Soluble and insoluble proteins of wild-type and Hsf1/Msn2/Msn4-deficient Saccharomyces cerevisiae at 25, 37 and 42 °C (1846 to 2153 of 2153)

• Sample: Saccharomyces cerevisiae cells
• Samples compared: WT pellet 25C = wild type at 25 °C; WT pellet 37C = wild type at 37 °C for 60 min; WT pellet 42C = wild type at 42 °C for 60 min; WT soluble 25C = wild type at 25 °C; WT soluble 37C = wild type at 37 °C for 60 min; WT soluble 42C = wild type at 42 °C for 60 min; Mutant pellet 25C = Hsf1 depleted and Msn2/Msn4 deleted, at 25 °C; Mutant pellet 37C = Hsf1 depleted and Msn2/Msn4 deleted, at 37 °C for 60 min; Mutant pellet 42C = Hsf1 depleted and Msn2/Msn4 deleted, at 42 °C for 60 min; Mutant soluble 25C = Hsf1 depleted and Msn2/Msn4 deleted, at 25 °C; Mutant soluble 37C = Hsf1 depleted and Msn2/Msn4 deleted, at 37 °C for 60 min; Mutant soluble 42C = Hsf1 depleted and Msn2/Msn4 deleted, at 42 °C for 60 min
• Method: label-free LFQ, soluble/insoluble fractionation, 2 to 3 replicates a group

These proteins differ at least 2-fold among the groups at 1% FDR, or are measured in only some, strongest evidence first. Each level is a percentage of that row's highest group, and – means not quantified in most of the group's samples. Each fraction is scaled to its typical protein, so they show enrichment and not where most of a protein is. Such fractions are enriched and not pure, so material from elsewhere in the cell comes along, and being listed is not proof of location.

Symbol	Name	WT pellet 25C	WT pellet 37C	WT pellet 42C	WT soluble 25C	WT soluble 37C	WT soluble 42C	Mutant pellet 25C	Mutant pellet 37C	Mutant pellet 42C	Mutant soluble 25C	Mutant soluble 37C	Mutant soluble 42C
PCL6	PHO85 cyclin-6	83	95	25	42	32	29	87	100	46	55	37	25
YLR177W	Uncharacterized protein YLR177W	–	62	100	25	78	67	–	–	–	–	–	–
RPT2	26S proteasome regulatory subunit 4 homolog	77	66	93	46	45	62	81	83	100	51	52	51
RBD2	Rhomboid-type serine protease 2	78	71	38	–	–	–	100	58	41	–	–	–
PTC7	Protein phosphatase 2C homolog 7, mitochondrial	30	31	–	46	44	38	32	26	27	50	100	56
PSR1/PSR2	Phosphatase PSR1	74	85	68	–	100	–	55	96	76	22	–	17
SLX9	Ribosome biogenesis protein SLX9	58	59	31	80	47	86	63	33	28	98	41	100
SLT2	Mitogen-activated protein kinase SLT2/MPK1	46	37	49	73	100	72	35	69	96	70	74	48
DTD1	D-aminoacyl-tRNA deacylase	37	27	20	68	76	64	32	42	22	84	82	100
DBP5	ATP-dependent RNA helicase DBP5	60	44	52	94	84	78	57	51	68	90	100	88
KIC1	Serine/threonine-protein kinase KIC1	52	77	59	32	38	19	57	100	65	38	55	–
CSM1	Monopolin complex subunit CSM1	55	72	54	34	47	42	69	100	68	34	32	–
DHH1	ATP-dependent RNA helicase DHH1	90	90	100	56	58	77	77	96	72	45	81	63
YPR148C	Uncharacterized protein YPR148C	56	42	70	53	61	47	53	79	100	52	43	43
SAM50	Sorting assembly machinery 50 kDa subunit	93	100	73	–	29	–	97	96	67	–	–	–
URA2	Multifunctional protein URA2	93	58	97	59	56	51	92	79	100	62	50	60
BNI5	Bud neck protein 5	76	47	25	85	93	76	66	44	51	99	100	93
YLR287C	Uncharacterized protein YLR287C	75	35	100	57	56	46	55	48	76	43	37	33
OCA1	Putative tyrosine-protein phosphatase OCA1	–	–	34	93	69	63	–	37	32	100	91	83
RRP9	Ribosomal RNA-processing protein 9	100	77	63	67	58	69	80	55	41	60	56	67
YDR248C	Probable gluconokinase	–	–	–	47	63	65	–	28	31	38	100	71
YMR130W	Uncharacterized protein YMR130W	–	–	19	72	84	–	–	25	–	100	50	–
MRP4	Small ribosomal subunit protein uS2m	46	77	93	57	63	36	86	100	91	53	40	55
MHP1	MAP-homologous protein 1	–	85	100	32	27	35	–	52	32	–	34	31
YRA1	RNA annealing protein YRA1	85	100	53	49	46	68	95	58	34	51	56	51
RPS23B/RPS23A	Small ribosomal subunit protein uS12B	62	96	31	60	57	94	100	55	31	82	69	100
ROX1	Repressor ROX1	–	–	–	–	–	–	–	22	100	37	–	98
MPD1	Protein disulfide-isomerase MPD1	34	100	86	39	18	44	40	86	67	19	25	–
YHR122W	MIP18 family protein YHR122W	60	–	52	91	55	51	38	57	100	66	64	29
TY2B-OR2	Transposon Ty2-OR2 Gag-Pol polyprotein	–	–	–	–	–	–	–	100	–	–	27	–
RET3	Coatomer subunit zeta	36	25	37	63	100	42	54	70	48	42	80	44
RAD27	Flap endonuclease 1	100	58	64	53	38	54	97	54	47	50	36	48
FAT1	Very long-chain fatty acid transport protein	100	86	68	–	26	–	99	87	69	–	–	–
CKB1	Casein kinase II subunit beta	53	80	100	51	37	33	53	62	55	43	34	36
SAC6	Fimbrin	52	39	58	71	100	82	36	43	57	58	59	56
FIP1	Pre-mRNA polyadenylation factor FIP1	52	43	27	63	47	85	45	41	54	67	100	78
BUD6	Bud site selection protein 6	60	56	50	50	29	29	47	100	77	44	32	47
YCH1	CDC25-like phosphatase YCH1	24	–	–	43	72	–	–	–	–	100	100	–
RAP1	DNA-binding protein RAP1	46	40	54	83	69	80	48	49	100	95	86	66
CDC50	Phospholipid-transporting ATPase accessory subunit CDC50	82	69	42	–	–	–	100	60	68	–	–	–
CTO1	Cold tolerance protein 1	24	–	36	57	99	73	–	70	70	85	100	72
CIS3	Cell wall mannoprotein CIS3	35	30	27	61	59	39	37	45	89	77	70	100
GET3	ATPase GET3	73	76	63	42	59	59	84	100	78	42	79	60
NSR1	Nuclear localization sequence-binding protein	100	59	63	90	60	84	93	44	57	74	67	64
YBR197C	Uncharacterized protein YBR197C	43	–	43	74	54	47	27	42	45	92	100	70
ARP3	Actin-related protein 3	57	42	60	76	91	77	57	74	68	72	100	85
SIN4	Mediator of RNA polymerase II transcription subunit 16	73	62	100	34	34	43	80	96	74	50	–	50
RNR1	Ribonucleoside-diphosphate reductase large chain 1	60	44	73	97	86	100	58	55	65	89	69	95
YML131W	Uncharacterized membrane protein YML131W	39	34	47	61	49	90	38	46	67	86	85	100
SHQ1	Protein SHQ1	–	–	41	100	52	87	–	37	92	85	90	54
HOS3	Histone deacetylase HOS3	100	73	68	37	26	33	77	61	65	33	40	24
GCN20	Protein GCN20	70	62	68	58	56	69	67	80	100	64	75	39
VPS54	Vacuolar protein sorting-associated protein 54	56	75	92	100	60	–	71	84	95	59	31	–
RPB9	DNA-directed RNA polymerase II subunit RPB9	61	41	49	78	74	90	68	54	62	88	92	100
MGR2	Protein MGR2	100	66	41	–	–	–	82	38	27	–	–	–
PIM1	Lon protease homolog, mitochondrial	32	30	52	61	91	65	30	66	36	65	100	91
TY1B-DR3	Transposon Ty1-DR3 Gag-Pol polyprotein	–	86	–	–	20	–	–	100	–	–	–	–
TIM10	Mitochondrial import inner membrane translocase subunit TIM10	44	36	33	54	44	30	57	38	24	100	48	63
OMS1	Methyltransferase OMS1, mitochondrial	62	57	43	–	–	–	100	44	30	–	–	–
YNR066C	Uncharacterized membrane glycoprotein YNR066C	64	40	26	–	–	–	100	81	55	–	–	–
TOS1	Probable circularly permuted 1,3-beta-glucanase TOS1	36	37	32	88	79	90	61	41	98	100	91	55
KGD2	Dihydrolipoyllysine-residue succinyltransferase component of 2-oxoglutarate dehydrogenase complex, mitochondrial	86	77	70	51	52	51	100	66	64	41	52	51
VMA22	Vacuolar ATPase assembly protein VMA22	100	76	72	52	44	43	85	67	67	57	38	27
RKM2	Ribosomal lysine N-methyltransferase 2	–	–	49	47	48	100	22	–	21	41	30	74
MRPL4	Large ribosomal subunit protein uL29m	79	94	60	56	53	40	100	70	66	44	31	44
HDA3	HDA1 complex subunit 3	41	22	83	–	–	–	41	100	57	27	32	–
PDC5	Pyruvate decarboxylase isozyme 2	–	–	–	63	84	99	–	20	–	63	100	95
UMP1	Proteasome maturation factor UMP1	–	–	–	–	29	38	–	–	–	23	100	47
IGO2	mRNA stability protein IGO2	–	–	–	49	73	100	–	–	–	46	68	73
DNM1	Dynamin-related protein DNM1	52	39	82	57	71	52	61	100	94	73	64	56
VPS35	Vacuolar protein sorting-associated protein 35	50	100	96	–	–	–	72	70	86	24	–	–
MRPS18	Small ribosomal subunit protein uS11m	82	95	100	57	41	36	85	82	64	53	42	46
SMX3	Small nuclear ribonucleoprotein F	–	36	–	99	74	91	–	–	–	100	89	75
CAM1	Elongation factor 1-gamma 1	60	58	65	71	100	83	54	48	63	74	85	75
UBX4	UBX domain-containing protein 4	71	100	89	99	78	40	70	90	79	53	51	25
RSC9	Chromatin structure-remodeling complex subunit RSC9	80	59	81	65	34	42	74	100	77	77	62	25
SRP72	Signal recognition particle subunit SRP72	96	85	100	55	54	47	100	94	82	54	45	48
GDB1	Glycogen debranching enzyme	–	26	32	–	100	24	–	–	–	–	–	–
TAF4	Transcription initiation factor TFIID subunit 4	100	68	71	27	37	–	82	75	55	52	35	–
YNL115C	Uncharacterized vacuolar membrane protein YNL115C	68	100	72	–	23	–	82	68	51	–	–	–
FCF2	rRNA-processing protein FCF2	82	100	53	63	56	56	89	60	38	56	51	64
TVP18	Golgi apparatus membrane protein TVP18	81	100	78	–	–	–	79	61	37	–	–	–
CRM1	Exportin-1	68	65	100	44	50	44	65	93	88	52	56	51
VPS29	Vacuolar protein sorting-associated protein 29	52	43	54	98	92	81	38	92	63	100	96	77
GPM3	Phosphoglycerate mutase 3	–	–	–	100	94	88	–	47	76	69	89	27
PEP5	E3 ubiquitin-protein ligase PEP5	81	95	87	58	28	49	91	100	88	48	60	85
MHT1	Homocysteine S-methyltransferase 1	–	–	–	50	50	55	26	–	–	84	68	100
MKT1	Post-transcriptional regulator MKT1	65	100	49	48	45	48	73	72	65	47	47	51
REI1	Cytoplasmic 60S subunit biogenesis factor REI1	80	69	100	37	31	31	82	59	59	30	41	33
MYO2	Myosin-2	100	71	98	49	65	42	97	78	84	53	46	49
APM3	AP-3 complex subunit mu	86	67	94	61	84	48	77	100	80	64	32	42
YGL159W	Uncharacterized protein YGL159W	–	–	–	72	58	86	–	43	64	76	75	100
CAT5	5-demethoxyubiquinone hydroxylase, mitochondrial	78	100	35	–	–	–	71	82	–	–	–	–
MBP1	Transcription factor MBP1	85	100	76	48	75	45	92	85	69	53	44	50
SEC18	Vesicular-fusion protein SEC18	59	68	74	54	51	52	68	100	86	49	54	48
ILV1	Threonine dehydratase, mitochondrial	77	59	63	98	88	100	67	49	59	97	93	99
PRC1	Carboxypeptidase Y	37	36	46	40	100	81	34	41	28	37	39	60
GIP3	GLC7-interacting protein 3	100	75	75	60	35	33	78	68	68	44	32	24
MRPS28	Small ribosomal subunit protein uS15m	33	42	31	37	52	48	38	52	63	82	36	100
YBL086C	Uncharacterized protein YBL086C	100	100	62	41	29	80	76	69	–	44	–	–
RPS22B/RPS22A	Small ribosomal subunit protein uS8B	100	95	62	58	43	71	93	64	42	80	61	68
JJJ1	J protein JJJ1	100	96	79	38	42	–	67	59	100	43	–	–
NAB2	Nuclear polyadenylated RNA-binding protein NAB2	85	100	46	84	79	97	87	48	32	89	100	68
PRO1	Glutamate 5-kinase	43	37	38	97	82	86	38	60	56	100	89	91
DSD1	D-serine dehydratase	–	–	–	65	65	63	–	100	41	71	64	61
PYK2	Pyruvate kinase 2	32	53	45	36	100	57	–	–	–	–	–	–
MRPL10	Large ribosomal subunit protein uL15m	61	69	42	29	30	27	100	45	55	34	22	42
CWC25	Pre-mRNA-splicing factor CWC25	–	86	–	38	24	–	100	86	–	33	88	83
FLP1	Site-specific recombinase Flp	–	–	30	–	–	–	–	75	100	–	–	–
TIM8	Mitochondrial import inner membrane translocase subunit TIM8	–	–	–	59	23	63	–	–	–	63	100	77
GGA2	ADP-ribosylation factor-binding protein GGA2	54	47	56	85	75	70	54	43	91	100	92	47
BEM4	GTPase-GDP dissociation stimulator BEM4	40	36	63	42	60	38	39	84	100	75	69	49
CST6	ATF/CREB activator 2	26	99	–	45	100	43	47	35	30	45	72	–
CHS3	Chitin synthase 3	100	57	42	–	–	–	75	58	38	–	–	–
TOM1	E3 ubiquitin-protein ligase TOM1	58	40	79	32	36	26	48	100	58	43	26	48
SKN1	Beta-glucan synthesis-associated protein SKN1	59	59	28	31	35	–	100	29	–	32	28	–
MDL2	ATP-dependent permease MDL2, mitochondrial	98	67	62	–	–	–	100	58	31	–	–	–
CCW14	Covalently-linked cell wall protein 14	49	56	52	100	68	61	67	39	29	54	85	81
YKL100C	Probable intramembrane protease YKL100C	83	100	93	–	–	–	86	58	37	–	–	–
SQT1	Ribosome assembly protein SQT1	34	37	67	100	73	92	36	76	74	94	74	70
SSF1	Ribosome biogenesis protein SSF1	95	88	46	59	46	48	100	56	40	55	46	52
DBP7	ATP-dependent RNA helicase DBP7	100	75	88	50	49	46	77	32	50	41	29	–
VAR1	Small ribosomal subunit protein uS3m	90	86	87	48	–	–	81	100	84	35	–	–
DFM1	DER1-like family member protein 1	73	100	72	–	–	–	58	52	32	–	–	–
ERP4	Protein ERP4	99	100	85	–	–	–	88	48	38	–	–	–
RPN13	26S proteasome regulatory subunit RPN13	46	50	51	71	62	68	43	62	71	76	100	95
RFA1	Replication factor A protein 1	70	42	69	100	90	87	51	52	81	88	100	74
COG7	Conserved oligomeric Golgi complex subunit 7	80	47	77	56	35	–	64	100	80	42	–	–
OTU2	OTU domain-containing protein 2	77	86	100	68	56	62	80	89	87	81	35	–
UGA2	Succinate-semialdehyde dehydrogenase [NADP(+)]	–	–	29	24	100	74	–	51	–	28	95	57
GCN3	Translation initiation factor eIF2B subunit alpha	86	68	100	70	63	44	71	96	99	53	50	42
MAD1	Spindle assembly checkpoint component MAD1	46	75	40	57	35	36	–	65	86	85	100	29
CCT7	T-complex protein 1 subunit eta	93	56	100	50	55	59	80	66	76	49	47	47
INP53	Polyphosphatidylinositol phosphatase INP53	74	81	80	44	46	44	84	75	100	44	48	58
RRP14	Ribosomal RNA-processing protein 14	76	93	40	55	43	40	100	44	24	59	51	68
DOS2	Protein DOS2	–	32	37	52	45	51	–	64	58	73	100	88
BFR2	Protein BFR2	90	63	71	100	69	57	72	44	42	88	68	29
MRPL33	Large ribosomal subunit protein uL30m	65	100	73	51	29	42	82	65	56	49	47	57
EFR3	Protein EFR3	79	92	100	35	27	–	75	78	98	34	38	53
RPA49	DNA-directed RNA polymerase I subunit RPA49	100	80	62	40	40	47	83	44	46	39	48	44
CWC15	Pre-mRNA-splicing factor CWC15	–	70	–	52	55	42	51	35	–	83	100	94
YPP1	Cargo-transport protein YPP1	92	100	86	38	39	–	89	78	62	–	–	–
SHE3	SWI5-dependent HO expression protein 3	53	87	34	80	100	83	77	61	49	73	79	82
AFG1	Protein AFG1	24	26	–	87	100	79	34	32	–	96	71	79
ECM25	Protein ECM25	68	49	60	41	46	33	56	86	100	39	34	–
CFT1	Protein CFT1	75	80	81	28	50	–	100	98	100	77	–	–
CMC1	COX assembly mitochondrial protein	29	–	–	85	48	66	28	31	33	100	84	62
YER130C	Zinc finger protein YER130C	–	–	–	–	–	–	–	31	96	–	–	100
SNF12	Transcription regulatory protein SNF12	50	34	39	41	44	32	63	79	100	65	48	26
TOP2	DNA topoisomerase 2	100	58	81	73	61	33	76	52	71	52	47	44
OSH7	Oxysterol-binding protein homolog 7	45	37	42	70	100	74	49	44	54	68	72	59
JEM1	DnaJ-like chaperone JEM1	35	44	47	–	28	–	–	100	–	–	31	–
SYH1	SMY2 homolog 2	71	96	42	59	48	56	100	55	46	67	53	56
SMY1	Kinesin-related protein SMY1	60	67	92	37	36	40	33	89	91	48	36	100
GET4	Golgi to ER traffic protein 4	92	92	76	55	56	52	100	82	94	51	45	51
CPP1	Lipid-anchored plasma membrane protein CPP1	100	90	59	–	–	–	83	81	33	–	–	–
STO1	Nuclear cap-binding protein complex subunit 1	58	31	63	85	98	98	69	69	64	92	70	100
MEX67	mRNA export factor MEX67	100	98	69	83	51	47	90	73	57	55	47	49
RPL22B	Large ribosomal subunit protein eL22B	46	88	–	41	36	31	86	79	34	49	50	100
YDR061W	Uncharacterized ABC transporter ATP-binding protein YDR061W	38	36	62	48	52	50	41	55	100	78	93	45
APL4	AP-1 complex subunit gamma-1	62	64	79	30	29	28	69	98	100	49	45	33
GON7	EKC/KEOPS complex subunit GON7	–	–	–	47	63	83	–	–	–	61	88	100
MSS51	Protein MSS51, mitochondrial	97	76	100	54	61	49	77	96	90	55	41	44
TAF7	Transcription initiation factor TFIID subunit 7	83	100	56	40	38	42	79	53	60	40	45	33
HIF1	HAT1-interacting factor 1	–	–	100	31	46	28	–	82	77	36	26	–
CRP1	Cruciform DNA-recognizing protein 1	70	100	54	64	47	57	78	47	45	58	58	81
RIX1	Pre-rRNA-processing protein RIX1	100	68	78	65	52	55	83	51	62	46	47	45
UBP10	Ubiquitin carboxyl-terminal hydrolase 10	100	66	59	71	74	58	92	42	34	71	50	32
ARP5	Actin-related protein 5	39	54	58	87	75	82	50	56	60	100	98	69
COA1	Cytochrome c oxidase assembly factor 1	93	100	58	–	–	–	99	82	33	–	–	–
RCR1	Protein RCR1	56	74	42	–	–	–	74	54	100	–	–	–
EHD3	Small ribosomal subunit protein mS47	49	44	43	67	55	80	29	74	63	100	78	79
MNL2	Putative endoplasmic reticulum mannosidase MNL2	70	81	40	–	–	–	100	52	60	–	–	–
KAP95	Importin subunit beta-1	64	75	100	53	61	58	66	78	90	54	61	47
YOR238W	Uncharacterized protein YOR238W	–	–	31	56	76	27	–	–	34	100	72	–
CUZ1	CDC48-associated ubiquitin-like/zinc finger protein 1	88	100	87	61	64	37	60	53	56	27	–	–
RCF1	Respiratory supercomplex factor 1, mitochondrial	88	100	94	–	–	–	54	52	40	–	–	–
SSU72	RNA polymerase II subunit A C-terminal domain phosphatase SSU72	42	45	28	41	42	36	36	100	51	51	45	63
MED2	Mediator of RNA polymerase II transcription subunit 2	35	–	–	32	56	90	38	74	36	48	93	100
TOP1	DNA topoisomerase 1	62	36	45	70	100	68	69	51	69	79	87	69
SCW11	Probable family 17 glucosidase SCW11	83	–	–	100	53	33	99	–	–	90	45	40
NPR1	Nitrogen permease reactivator protein	58	44	34	73	63	74	50	76	98	90	100	41
ENA5/ENA2/ENA1	Sodium/potassium exporting P-type ATPase 5	73	32	41	–	–	–	100	52	78	–	–	–
PIS1	CDP-diacylglycerol--inositol 3-phosphatidyltransferase	86	100	50	49	64	31	87	43	55	64	81	45
MAP2	Methionine aminopeptidase 2	62	100	31	58	48	50	65	52	38	46	52	66
UTR1	NAD(+) kinase	91	78	72	43	50	57	94	100	99	57	46	37
MTC1	Maintenance of telomere capping protein 1	51	50	68	83	100	88	58	70	74	89	87	77
PEX22	Peroxisome assembly protein 22	59	100	57	–	–	–	66	49	27	–	–	–
SEC5	Exocyst complex component SEC5	62	83	79	–	38	–	100	99	81	33	–	–
YFR016C	Uncharacterized protein YFR016C	–	–	–	43	47	41	–	–	–	57	100	72
NVJ2	Nucleus-vacuole junction protein 2	70	100	49	–	43	–	70	53	33	–	46	–
KAP123	Importin subunit beta-4	58	44	79	60	57	58	60	47	100	63	50	52
VMA8	V-type proton ATPase subunit D	56	49	32	52	83	100	45	38	61	76	64	90
YMR295C	Uncharacterized protein YMR295C	52	80	36	29	45	55	84	58	45	44	63	100
MDR1	GTPase-activating protein GYP2	–	59	61	–	68	–	48	100	61	51	33	29
SPT16	FACT complex subunit SPT16	89	68	94	70	72	69	86	96	100	79	92	49
RMD8	Sporulation protein RMD8	66	73	69	–	–	47	100	76	83	34	–	32
YRF1-8/YRF1-5/YRF1-1/…	Y' element ATP-dependent helicase protein 1 copy 8	76	47	53	–	–	–	100	86	38	–	–	–
CLA4	Serine/threonine-protein kinase CLA4	100	55	80	55	30	–	80	73	76	43	–	–
ROY1	Non-SCF-type F-box protein ROY1	–	76	62	55	71	85	34	100	38	64	85	93
RAM2	Protein farnesyltransferase/geranylgeranyltransferase type-1 subunit alpha	58	32	46	57	36	37	43	100	48	49	34	38
STR3	Cystathionine beta-lyase	–	34	70	–	–	–	–	100	65	–	–	–
LRP1	Exosome complex protein LRP1	90	89	56	67	64	52	100	44	45	73	48	31
NOP19	Nucleolar protein 19	76	–	–	40	30	58	100	–	–	53	31	63
TSC13	Very-long-chain enoyl-CoA reductase	100	91	92	–	–	–	77	68	45	–	–	–
MOD5	tRNA dimethylallyltransferase	31	–	100	57	53	–	–	52	98	59	56	–
PSK2	Serine/threonine-protein kinase PSK2	–	–	100	39	48	–	–	74	67	34	–	73
CBP6	Cytochrome B pre-mRNA-processing protein 6	77	80	69	–	–	–	100	65	44	–	–	–
PRS2	Ribose-phosphate pyrophosphokinase 2	34	–	46	91	100	52	29	41	38	77	55	90
SLG1	Protein SLG1	83	100	37	–	–	–	60	42	32	–	–	–
UIP3	ULP1-interacting protein 3	53	100	45	–	–	–	46	37	37	–	–	–
RPC82	DNA-directed RNA polymerase III subunit RPC3	68	37	66	100	59	55	66	31	31	76	47	70
IES3	Ino eighty subunit 3	44	49	52	76	100	58	45	68	44	76	96	60
PCS60	Oxalate--CoA ligase	59	100	35	42	41	43	74	57	48	30	51	51
LCP5	U3 small nucleolar ribonucleoprotein protein LCP5	100	78	88	48	58	39	77	64	59	62	53	–
CAB1	Pantothenate kinase CAB1	35	34	45	64	79	70	37	32	42	86	54	100
RPS12	Small ribosomal subunit protein eS12	60	100	46	65	48	67	66	49	49	69	67	76
RSC8	Chromatin structure-remodeling complex protein RSC8	88	67	89	68	71	47	89	82	100	63	57	49
RRF1	Ribosome-recycling factor, mitochondrial	88	100	44	86	61	81	96	79	49	65	81	68
CDC24	Cell division control protein 24	66	52	81	42	32	–	65	100	71	32	–	–
DDI1	DNA damage-inducible protein 1	44	36	49	46	49	63	59	63	66	61	100	70
RPT5	26S proteasome regulatory subunit 6A	58	48	77	90	85	99	54	83	68	92	100	97
HOM3	Aspartokinase	77	39	86	100	96	81	65	92	86	89	83	87
MRP13	Small ribosomal subunit protein mS27	69	80	88	48	33	34	76	65	100	57	33	36
GLR1	Glutathione reductase	50	44	51	78	100	86	47	67	57	72	70	85
SEC1	Protein transport protein SEC1	74	95	76	41	54	42	67	100	72	48	–	38
RAD50	DNA repair protein RAD50	48	41	60	57	84	68	38	56	47	100	83	71
MDM20	N-terminal acetyltransferase B complex subunit MDM20	78	91	70	52	42	41	83	100	87	48	37	50
MSI1	Histone-binding protein MSI1	55	32	–	65	77	53	46	43	96	69	100	–
RTS1	Serine/threonine-protein phosphatase 2A 56 kDa regulatory subunit delta isoform	100	67	73	63	53	31	64	56	46	32	47	38
RVB1	RuvB-like protein 1	68	48	95	86	78	84	69	71	100	77	80	77
YGL140C	Uncharacterized membrane protein YGL140C	75	71	31	–	–	–	100	56	42	–	–	–
MYO5	Myosin-5	80	62	88	58	69	50	61	100	91	59	58	45
HSK3	DASH complex subunit HSK3	–	–	–	42	32	–	–	100	84	39	64	–
ECM16	Probable ATP-dependent RNA helicase DHR1	100	51	54	52	51	32	71	51	75	44	31	50
PBS2	MAP kinase kinase PBS2	63	72	65	38	38	69	61	100	95	52	64	–
JNM1	Nuclear migration protein JNM1	100	83	84	51	57	41	100	44	79	35	48	56
MGM101	Mitochondrial genome maintenance protein MGM101	78	73	62	61	52	50	100	61	81	66	55	71
YGR017W	Uncharacterized protein YGR017W	–	–	–	81	80	92	–	–	41	70	100	71
MRPS35	Small ribosomal subunit protein mS45	73	85	80	65	40	72	98	100	80	71	59	62
EMC5	ER membrane protein complex subunit 5	100	97	51	–	–	–	89	48	42	–	–	–
DCP2	m7GpppN-mRNA hydrolase	54	54	54	68	63	39	56	96	100	65	53	45
COQ3	Ubiquinone biosynthesis O-methyltransferase, mitochondrial	77	99	100	–	–	–	50	83	75	–	–	–
MRP1	Small ribosomal subunit protein mS43	54	48	57	90	76	46	60	48	60	100	60	66
TUB3	Tubulin alpha-3 chain	55	43	49	68	71	77	51	53	42	63	89	100
MMT2	Mitochondrial metal transporter 2	46	78	43	–	–	–	100	35	–	–	–	–
HLJ1	Protein HLJ1	92	62	74	–	–	–	100	60	78	34	45	–
SRB4	Mediator of RNA polymerase II transcription subunit 17	80	61	55	51	40	46	95	100	79	38	–	54
HEM1	5-aminolevulinate synthase, mitochondrial	52	58	43	76	100	89	54	48	50	69	79	80
TAO3	Cell morphogenesis protein PAG1	100	71	43	–	–	–	34	62	56	–	–	–
TYE7	Transcription factor TYE7	–	–	36	–	–	–	–	65	93	–	41	100
RPC53	DNA-directed RNA polymerase III subunit RPC4	76	48	33	100	76	76	72	39	35	88	84	80
KTD1	Protein-toxin resistance protein KTD1	47	100	36	–	–	–	48	68	52	–	–	–
NUP1	Nucleoporin NUP1	75	99	44	85	67	76	83	61	35	89	100	97
MPE1	Protein MPE1	–	–	–	44	49	52	–	–	–	62	100	40
FKH1	Fork head protein homolog 1	87	73	91	70	50	42	100	67	96	51	37	–
HOG1	Mitogen-activated protein kinase HOG1	40	45	45	83	100	72	45	69	63	72	73	69
YPK1	Serine/threonine-protein kinase YPK1	57	68	79	57	73	56	66	92	100	62	62	47
UTP25	U3 small nucleolar RNA-associated protein 25	86	76	80	98	64	86	100	56	43	63	73	84
SWD2	COMPASS component SWD2	54	70	37	79	60	100	58	47	44	73	68	91
TRP4	Anthranilate phosphoribosyltransferase	55	34	62	83	100	81	58	60	65	73	67	73
PAM17	Presequence translocated-associated motor subunit PAM17, mitochondrial	100	93	63	–	–	–	100	43	55	–	–	–
PET8	Putative mitochondrial carrier protein PET8	93	89	43	–	–	–	100	65	41	–	–	–
MRPL49	Large ribosomal subunit protein bL21m	66	91	–	38	40	46	100	84	46	59	37	37
ISA2	Iron-sulfur assembly protein 2	–	–	–	43	61	50	–	–	–	80	100	70
RIM1	Single-stranded DNA-binding protein RIM1, mitochondrial	43	58	75	56	42	50	56	62	83	76	100	82
HPC2	Histone promoter control protein 2	–	100	55	60	60	46	–	47	–	64	67	68
RVB2	RuvB-like protein 2	67	49	94	89	65	89	59	61	87	90	100	76
ALG11	GDP-Man:Man(3)GlcNAc(2)-PP-Dol alpha-1,2-mannosyltransferase	82	79	43	–	–	–	100	52	41	–	–	–
NAP1	Nucleosome assembly protein	59	50	59	75	76	74	58	54	71	73	100	68
TAF9	SAGA complex/transcription factor TFIID complex subunit TAF9	70	46	75	37	40	43	71	100	47	54	59	58
RRP3	ATP-dependent rRNA helicase RRP3	100	76	93	63	71	41	94	62	98	57	53	–
UTP14	U3 small nucleolar RNA-associated protein 14	87	68	47	61	46	50	100	40	44	56	51	66
TRM12	tRNA wybutosine-synthesizing protein 2	36	–	100	69	50	–	–	80	75	53	–	–
YOR289W	Uncharacterized protein YOR289W	–	–	62	–	71	100	–	77	60	–	40	–
DBP8	ATP-dependent RNA helicase DBP8	79	83	100	66	50	66	83	54	81	62	49	–
RPN5	26S proteasome regulatory subunit RPN5	72	51	83	54	59	56	68	73	100	49	67	62
MPT5	Suppressor protein MPT5	–	39	–	–	–	–	–	100	–	–	–	–
CDC33	Eukaryotic translation initiation factor 4E	82	100	82	38	54	52	73	59	64	44	60	53
CUE1	Coupling of ubiquitin conjugation to ER degradation protein 1	81	100	57	–	–	–	78	71	38	–	–	–
BZZ1	Protein BZZ1	41	49	89	50	80	45	56	55	100	55	72	39
ZRC1	Vacuolar zinc transporter ZRC1	75	85	51	–	–	–	100	47	50	–	–	–
YPC1	Alkaline ceramidase YPC1	49	100	98	–	–	–	–	–	–	–	–	–
HEK2	Heterogeneous nuclear rnp K-like protein 2	84	88	48	58	47	86	100	70	66	53	45	47
RPO31	DNA-directed RNA polymerase III subunit RPC1	100	58	79	60	54	61	82	65	54	60	39	55
SUA7	Transcription initiation factor IIB	83	94	69	45	47	50	100	58	59	56	43	43
DBP6	ATP-dependent RNA helicase DBP6	86	76	55	73	71	61	100	58	62	66	61	40
CBF5	H/ACA ribonucleoprotein complex subunit CBF5	98	88	65	78	55	66	100	45	60	58	59	60
CST26	2-acyl-1-lysophosphatidylinositol acyltransferase	74	100	70	–	–	–	88	45	51	–	–	–
YSP2	Membrane-anchored lipid-binding protein YSP2	100	64	59	–	–	–	93	69	43	–	–	–
TMA20	Translation machinery-associated protein 20	86	74	54	92	74	82	83	54	42	65	68	100
SNL1	HSP70 co-chaperone SNL1	74	68	77	–	46	–	100	55	76	–	–	–
PRE10	Probable proteasome subunit alpha type-7	55	46	69	80	100	69	53	66	63	79	70	64
ISW1	ISWI chromatin-remodeling complex ATPase ISW1	65	52	55	74	73	63	55	66	78	73	100	44
RAM1	Protein farnesyltransferase subunit beta	–	–	77	53	46	–	–	75	100	50	43	45
PRP11	Pre-mRNA-splicing factor PRP11	100	79	–	47	46	79	98	–	–	45	–	–
SPC29	Spindle pole component 29	67	94	71	–	–	–	100	62	46	–	–	–
PEX30	Peroxisomal membrane protein PEX30	59	100	77	–	–	–	78	63	46	–	–	–
ARP9	Actin-like protein ARP9	72	62	53	100	90	90	73	72	49	91	87	100
CRH1	Congo red hypersensitive protein 1	85	81	52	48	64	61	92	75	100	51	78	95
UBX7	UBX domain-containing protein 7	100	99	68	51	60	–	–	89	78	55	48	50
EFG1	rRNA-processing protein EFG1	89	78	69	100	58	81	87	45	67	81	64	44
RQT4	RQC trigger complex subunit RQT4	–	–	–	60	59	45	–	–	–	60	86	100
NSG1	Protein NSG1	61	75	52	–	–	–	100	51	48	–	–	–
MDH3	Malate dehydrogenase, peroxisomal	79	100	49	55	59	69	89	71	58	51	57	71
ARC35	Actin-related protein 2/3 complex subunit 2	58	55	64	60	79	55	61	100	88	49	59	65
SNG1	Nitrosoguanidine resistance protein SNG1	68	81	53	–	–	–	100	48	58	–	–	–
YBR071W	Uncharacterized protein YBR071W	–	–	–	–	–	–	–	48	100	–	53	65